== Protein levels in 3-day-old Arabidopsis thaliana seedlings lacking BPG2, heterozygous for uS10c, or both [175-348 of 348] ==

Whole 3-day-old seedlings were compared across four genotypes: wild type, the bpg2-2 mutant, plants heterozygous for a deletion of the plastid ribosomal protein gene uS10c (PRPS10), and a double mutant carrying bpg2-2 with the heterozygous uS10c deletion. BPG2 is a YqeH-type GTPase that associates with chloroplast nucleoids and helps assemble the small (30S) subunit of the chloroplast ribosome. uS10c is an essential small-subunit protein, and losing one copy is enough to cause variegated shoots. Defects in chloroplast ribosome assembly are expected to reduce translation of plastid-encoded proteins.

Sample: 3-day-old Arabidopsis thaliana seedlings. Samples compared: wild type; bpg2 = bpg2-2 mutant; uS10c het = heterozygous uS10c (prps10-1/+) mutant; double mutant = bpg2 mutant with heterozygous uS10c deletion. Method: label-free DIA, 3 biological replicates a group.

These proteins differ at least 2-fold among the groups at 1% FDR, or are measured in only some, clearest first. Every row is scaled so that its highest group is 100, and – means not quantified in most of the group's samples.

Symbol,Protein name,wild type,bpg2,uS10c het,double mutant
FFC,"Signal recognition particle subunit SRP54, chloroplastic",100,67,66,29
At3g05260,Glucose and ribitol dehydrogenase homolog 2,100,67,22,45
PER1,1-Cys peroxiredoxin PER1,100,81,22,65
RPL24,Large ribosomal subunit protein uL24c,100,76,63,36
RPL21,Large ribosomal subunit protein bL21c,100,82,76,42
HCF136,"Photosystem II stability/assembly factor HCF136, chloroplastic",96,84,100,44
PSBS,"Photosystem II 22 kDa protein, chloroplastic",100,84,83,34
At2g18560,Putative flavonol 3-O-glucosyltransferase,100,43,30,18
AT5G36700.1,,100,67,96,32
OL2,Oleosin 20.3 kDa,96,100,21,70
CRB,12S seed storage protein CRB,100,77,26,92
At1g78820,EP1-like glycoprotein 1,30,63,56,100
TIC62,"Protein TIC 62, chloroplastic",74,76,100,21
RPL11,Large ribosomal subunit protein uL11c,100,82,70,40
RPL18,Large ribosomal subunit protein uL18c,100,84,68,41
At1g65020,At1g65020,16,38,40,100
PAB,"Protein IN CHLOROPLAST ATPASE BIOGENESIS, chloroplastic",100,57,77,28
HEMA1,"Glutamyl-tRNA reductase 1, chloroplastic",37,46,100,23
CYCLASE1,Cyclase-like protein 1,17,87,96,100
ATTI7,Defensin-like protein 192,88,98,31,100
SHM1,"Serine hydroxymethyltransferase 1, mitochondrial",87,66,100,37
ChlADR1,"NADPH-dependent aldehyde reductase 1, chloroplastic",100,73,30,52
YCF54,"Protein YCF54, chloroplastic",85,100,64,29
At5g08650,"Translation factor GUF1 homolog, chloroplastic",26,100,60,30
PNSB2,"Photosynthetic NDH subunit of subcomplex B 2, chloroplastic",72,94,100,22
RPE,"Ribulose-5-phosphate-3-epimerase, chloroplastic",86,100,87,40
AT2S3,2S seed storage protein 3,86,94,28,100
FKBP16-4,"Peptidyl-prolyl cis-trans isomerase FKBP16-4, chloroplastic",100,88,95,34
GLO1,Glycolate oxidase 1,94,80,100,48
CSP41A,"Chloroplast stem-loop binding protein of 41 kDa a, chloroplastic",90,93,100,38
RPL31,Large ribosomal subunit protein bL31c,100,46,47,25
PXG1,Peroxygenase 1,88,90,27,100
At1g75680,Endoglucanase 10,38,54,21,100
MET1,"Protein MET1, chloroplastic",100,76,90,39
ADG2,"Glucose-1-phosphate adenylyltransferase large subunit 1, chloroplastic",85,82,100,39
BCA2,"Beta carbonic anhydrase 2, chloroplastic",83,65,100,43
RPL13,Large ribosomal subunit protein uL13c,100,91,70,42
SBP2,Selenium-binding protein 2,38,54,100,–
PMDH2,"Malate dehydrogenase 2, peroxisomal",90,85,100,35
RAB18,Dehydrin Rab18,100,89,21,60
At1g23180,ARM repeat superfamily protein,25,100,81,60
CRD,12S seed storage protein CRD,100,86,32,98
PSAH2/PSAH1,"Photosystem I reaction center subunit VI-2, chloroplastic",100,26,61,–
At1g54780,"UPF0603 protein At1g54780, chloroplastic",100,66,93,41
CFBP1,"Fructose-1,6-bisphosphatase 1, chloroplastic",100,75,84,36
CDSP32,"Thioredoxin-like protein CDSP32, chloroplastic",84,99,100,34
AT3G28290.1,,–,24,57,100
At3g63540,"Thylakoid lumenal 19 kDa protein, chloroplastic",100,54,59,27
LEA,Probable dehydrin LEA,100,57,21,32
GDCST,"Aminomethyltransferase, mitochondrial",99,75,100,47
GLDP2,"Glycine dehydrogenase (decarboxylating) 2, mitochondrial",84,81,100,46
HPD,4-hydroxyphenylpyruvate dioxygenase,40,42,100,22
SCPL42,Serine carboxypeptidase-like 42,27,99,61,100
TL29,"Thylakoid lumenal 29 kDa protein, chloroplastic",100,95,91,41
CBSX1,"CBS domain-containing protein CBSX1, chloroplastic",100,65,52,30
REC2,Protein REDUCED CHLOROPLAST COVERAGE 2,100,37,57,–
ATS3,Embryo-specific protein ATS3,94,100,35,94
At2g21160,Translocon-associated protein subunit alpha,61,100,22,94
FZL,"Probable transmembrane GTPase FZO-like, chloroplastic",31,51,100,25
At1g71500,Uncharacterized protein At1g71500,88,83,100,38
At3g20790,NAD(P)-binding Rossmann-fold superfamily protein,31,100,100,95
AT3G13180.1,,22,100,62,68
GSTU27,Glutathione S-transferase U27,34,76,100,98
BGAL10,Beta-galactosidase 10,49,84,25,100
3AT2/3AT1,Coumaroyl-CoA:anthocyanidin 3-O-glucoside-6''-O-coumaroyltransferase 2,–,88,31,100
GLU1,"Ferredoxin-dependent glutamate synthase 1, chloroplastic/mitochondrial",81,85,100,48
DHAR3,"Glutathione S-transferase DHAR3, chloroplastic",100,66,100,37
CRR41,"Protein CHLORORESPIRATORY REDUCTION 41, chloroplastic",100,86,68,25
OOP,"Organellar oligopeptidase A, chloroplastic/mitochondrial",38,72,100,79
HEME1,"Uroporphyrinogen decarboxylase 1, chloroplastic",100,69,86,42
At3g01570,Oleosin 5,100,81,34,76
At2g28490,Vicilin-like seed storage protein At2g28490,95,78,34,100
FBA5,"Fructose-bisphosphate aldolase 5, cytosolic",72,100,78,24
APS4,"ATP sulfurylase 4, chloroplastic",83,85,38,100
NSP2,Thiohydroximate-O-sulfate sulfur/sulfate-lyase (nitrile-forming) NSP2,100,74,40,53
PYRD,"Riboflavin biosynthesis protein PYRD, chloroplastic",36,100,92,86
At4g25140,Oleosin 18.5 kDa,93,100,28,70
At4g27450,(thale cress) hypothetical protein,38,68,29,100
CRD1,"Magnesium-protoporphyrin IX monomethyl ester [oxidative] cyclase, chloroplastic",88,69,100,48
RCCR,"Red chlorophyll catabolite reductase, chloroplastic",100,72,58,35
At5g40420,Oleosin 21.2 kDa,100,88,38,59
OBGL,"GTP-binding protein OBGC, chloroplastic",34,100,37,53
RPL12A/RPL12C,Large ribosomal subunit protein bL12cz,100,83,67,47
PGK1,"Phosphoglycerate kinase 1, chloroplastic",97,80,100,46
GLP4,Germin-like protein subfamily 2 member 1,27,87,69,100
GRF9,14-3-3-like protein GF14 mu,37,46,100,73
AT5G08050.1,,100,37,83,–
PIFI,"Protein POST-ILLUMINATION CHLOROPHYLL FLUORESCENCE INCREASE, chloroplastic",100,98,63,37
BXL1,Beta-D-xylosidase 1,31,66,100,77
KAT5,"3-ketoacyl-CoA thiolase 5, peroxisomal",40,68,69,100
SESA5,2S seed storage protein 5,75,93,31,100
At1g01080,RNA-binding (RRM/RBD/RNP motifs) family protein,100,88,98,46
PMI1,Protein PLASTID MOVEMENT IMPAIRED 1,30,30,100,70
At3g55430,"glucan endo-1,3-beta-D-glucosidase",29,73,100,89
At1g12800,Uncharacterized protein At1g12800,82,61,100,34
rpoA,DNA-directed RNA polymerase subunit alpha,100,85,72,38
TIP3-2/TIP3-1,Probable aquaporin TIP3-2,100,75,36,82
At5g46420,Uncharacterized protein At5g46420,34,100,71,72
At3g18570,Oleosin family protein,100,87,30,60
At1g33590,Leucine-rich repeat (LRR) family protein,44,75,99,100
At3g15360,"Thioredoxin M4, chloroplastic",100,98,94,50
AT2S4,2S seed storage protein 4,81,100,34,99
PIP2-2,Aquaporin PIP2-2,63,56,100,50
NAGLU,Alpha-N-acetylglucosaminidase,61,68,34,100
At1g65090,Nucleolin,100,76,30,67
PXG2,Peroxygenase 2,100,98,34,78
CHLM,"Magnesium protoporphyrin IX methyltransferase, chloroplastic",100,99,100,48
At3g17520,Late embryogenesis abundant protein (LEA) family protein,100,49,30,48
AT1G20225.1,,75,78,39,100
At5g10830,(thale cress) hypothetical protein,30,100,75,83
ndhM,"NAD(P)H-quinone oxidoreductase subunit M, chloroplastic",92,42,100,–
NTRC,NADPH-dependent thioredoxin reductase 3,100,77,97,44
RER4,"Protein RETICULATA-RELATED 4, chloroplastic",100,70,92,50
CSD2,"Superoxide dismutase [Cu-Zn] 2, chloroplastic",64,74,48,100
At1g06550,3-hydroxyisobutyryl-CoA hydrolase-like protein 5,31,65,90,100
LEA29,Late embryogenesis abundant protein 29,100,66,31,56
At3g23620,Ribosome production factor 2 homolog,100,47,42,45
GCP1,Germination-specific cysteine protease 1,69,83,40,100
AOR,"NADPH-dependent alkenal/one oxidoreductase, chloroplastic",83,87,100,49
At5g04600,(thale cress) hypothetical protein,100,46,35,42
OBAP1A,Oil body-associated protein 1A,100,88,50,79
RPL4,Large ribosomal subunit protein uL4c,100,89,64,43
PIP2-6,Probable aquaporin PIP2-6,75,63,100,48
At2g21820,At2g21820,100,72,–,38
CBBY,CBBY-like protein,77,100,95,34
At1g64650,Molybdate-anion transporter,100,60,36,85
TKL-1,"Transketolase-1, chloroplastic",100,76,95,50
At1g17220,"Translation initiation factor IF-2, chloroplastic",91,85,100,44
THF1,"Protein THYLAKOID FORMATION 1, chloroplastic",76,69,100,39
GER3,Germin-like protein subfamily 3 member 3,77,100,83,50
SBTI1.1,Subtilisin-like protease SBT1.1,72,76,43,100
THIC,"Phosphomethylpyrimidine synthase, chloroplastic",100,98,71,36
PAP12,"Probable plastid-lipid-associated protein 12, chloroplastic",75,96,100,40
CYP71B2,Cytochrome P450 71B2,67,63,100,39
rpoC1,DNA-directed RNA polymerase subunit beta',82,100,71,43
AT1G05240.1,,100,85,39,63
RFS6,Probable galactinol--sucrose galactosyltransferase 6,48,100,67,96
FBA2,"Fructose-bisphosphate aldolase 2, chloroplastic",82,60,100,43
MRS2-11,"Magnesium transporter MRS2-11, chloroplastic",100,84,86,44
At1g74260,"Probable phosphoribosylformylglycinamidine synthase, chloroplastic/mitochondrial",100,63,70,45
ACR11,ACT domain-containing protein ACR11,80,86,100,46
SSL12,Protein STRICTOSIDINE SYNTHASE-LIKE 12,40,71,99,100
At4g36195,Prolyl carboxypeptidase like protein,94,74,50,100
HST,Shikimate O-hydroxycinnamoyltransferase,60,43,100,49
SBT1.7,Subtilisin-like protease SBT1.7,45,50,61,100
APS2,ATP sulfurylase 2,41,100,85,85
At3g60340,Palmitoyl-protein thioesterase 1,45,70,81,100
CPFTSY,"Cell division protein FtsY homolog, chloroplastic",40,100,92,57
MDC12.19,Protein GET4,94,88,40,100
rpoC2,DNA-directed RNA polymerase subunit beta'',100,78,79,40
D14,Strigolactone esterase D14,47,39,100,66
LON2,"Lon protease homolog 2, peroxisomal",80,83,100,41
CSLD5,Cellulose synthase-like protein D5,40,100,40,39
At5g66420,AT5g66420/K1F13_7,42,68,50,100
MVP1,Inactive GDSL esterase/lipase-like protein 25,44,54,68,100
At1g03680,"Thioredoxin M1, chloroplastic",100,90,73,40
At5g01300,PEBP (Phosphatidylethanolamine-binding protein) family protein,100,77,44,63
At5g66090,Cell wall integrity/stress response component,100,93,47,62
GSTU25,Glutathione S-transferase U25,47,63,46,100
ACC1,Acetyl-CoA carboxylase 1,43,59,56,100
NAA10,N-terminal acetyltransferase A complex catalytic subunit NAA10,47,100,87,91
GSTU26,Glutathione S-transferase U26,70,46,100,65
RBP47B,Polyadenylate-binding protein RBP47B,100,80,45,83
IF3-4,"Translation initiation factor IF3-4, chloroplastic",100,75,86,46
GSTU1,Glutathione S-transferase U1,46,84,100,98
At1g14950,(thale cress) hypothetical protein,100,97,47,58
ASD1,Alpha-L-arabinofuranosidase 1,48,84,67,100
CYP97A3,"Protein LUTEIN DEFICIENT 5, chloroplastic",85,79,100,49
PRS4,Ribose-phosphate pyrophosphokinase 4,48,81,68,100
ZDS1,"Zeta-carotene desaturase, chloroplastic/chromoplastic",68,95,100,50
ATP1,"Probable pterin-4-alpha-carbinolamine dehydratase, chloroplastic",81,100,82,49
GRXS16,"Bifunctional monothiol glutaredoxin-S16, chloroplastic",49,100,69,60
GSH2,"Glutathione synthetase, chloroplastic",49,100,81,100
TIC55,"Protein TIC 55, chloroplastic",75,100,84,49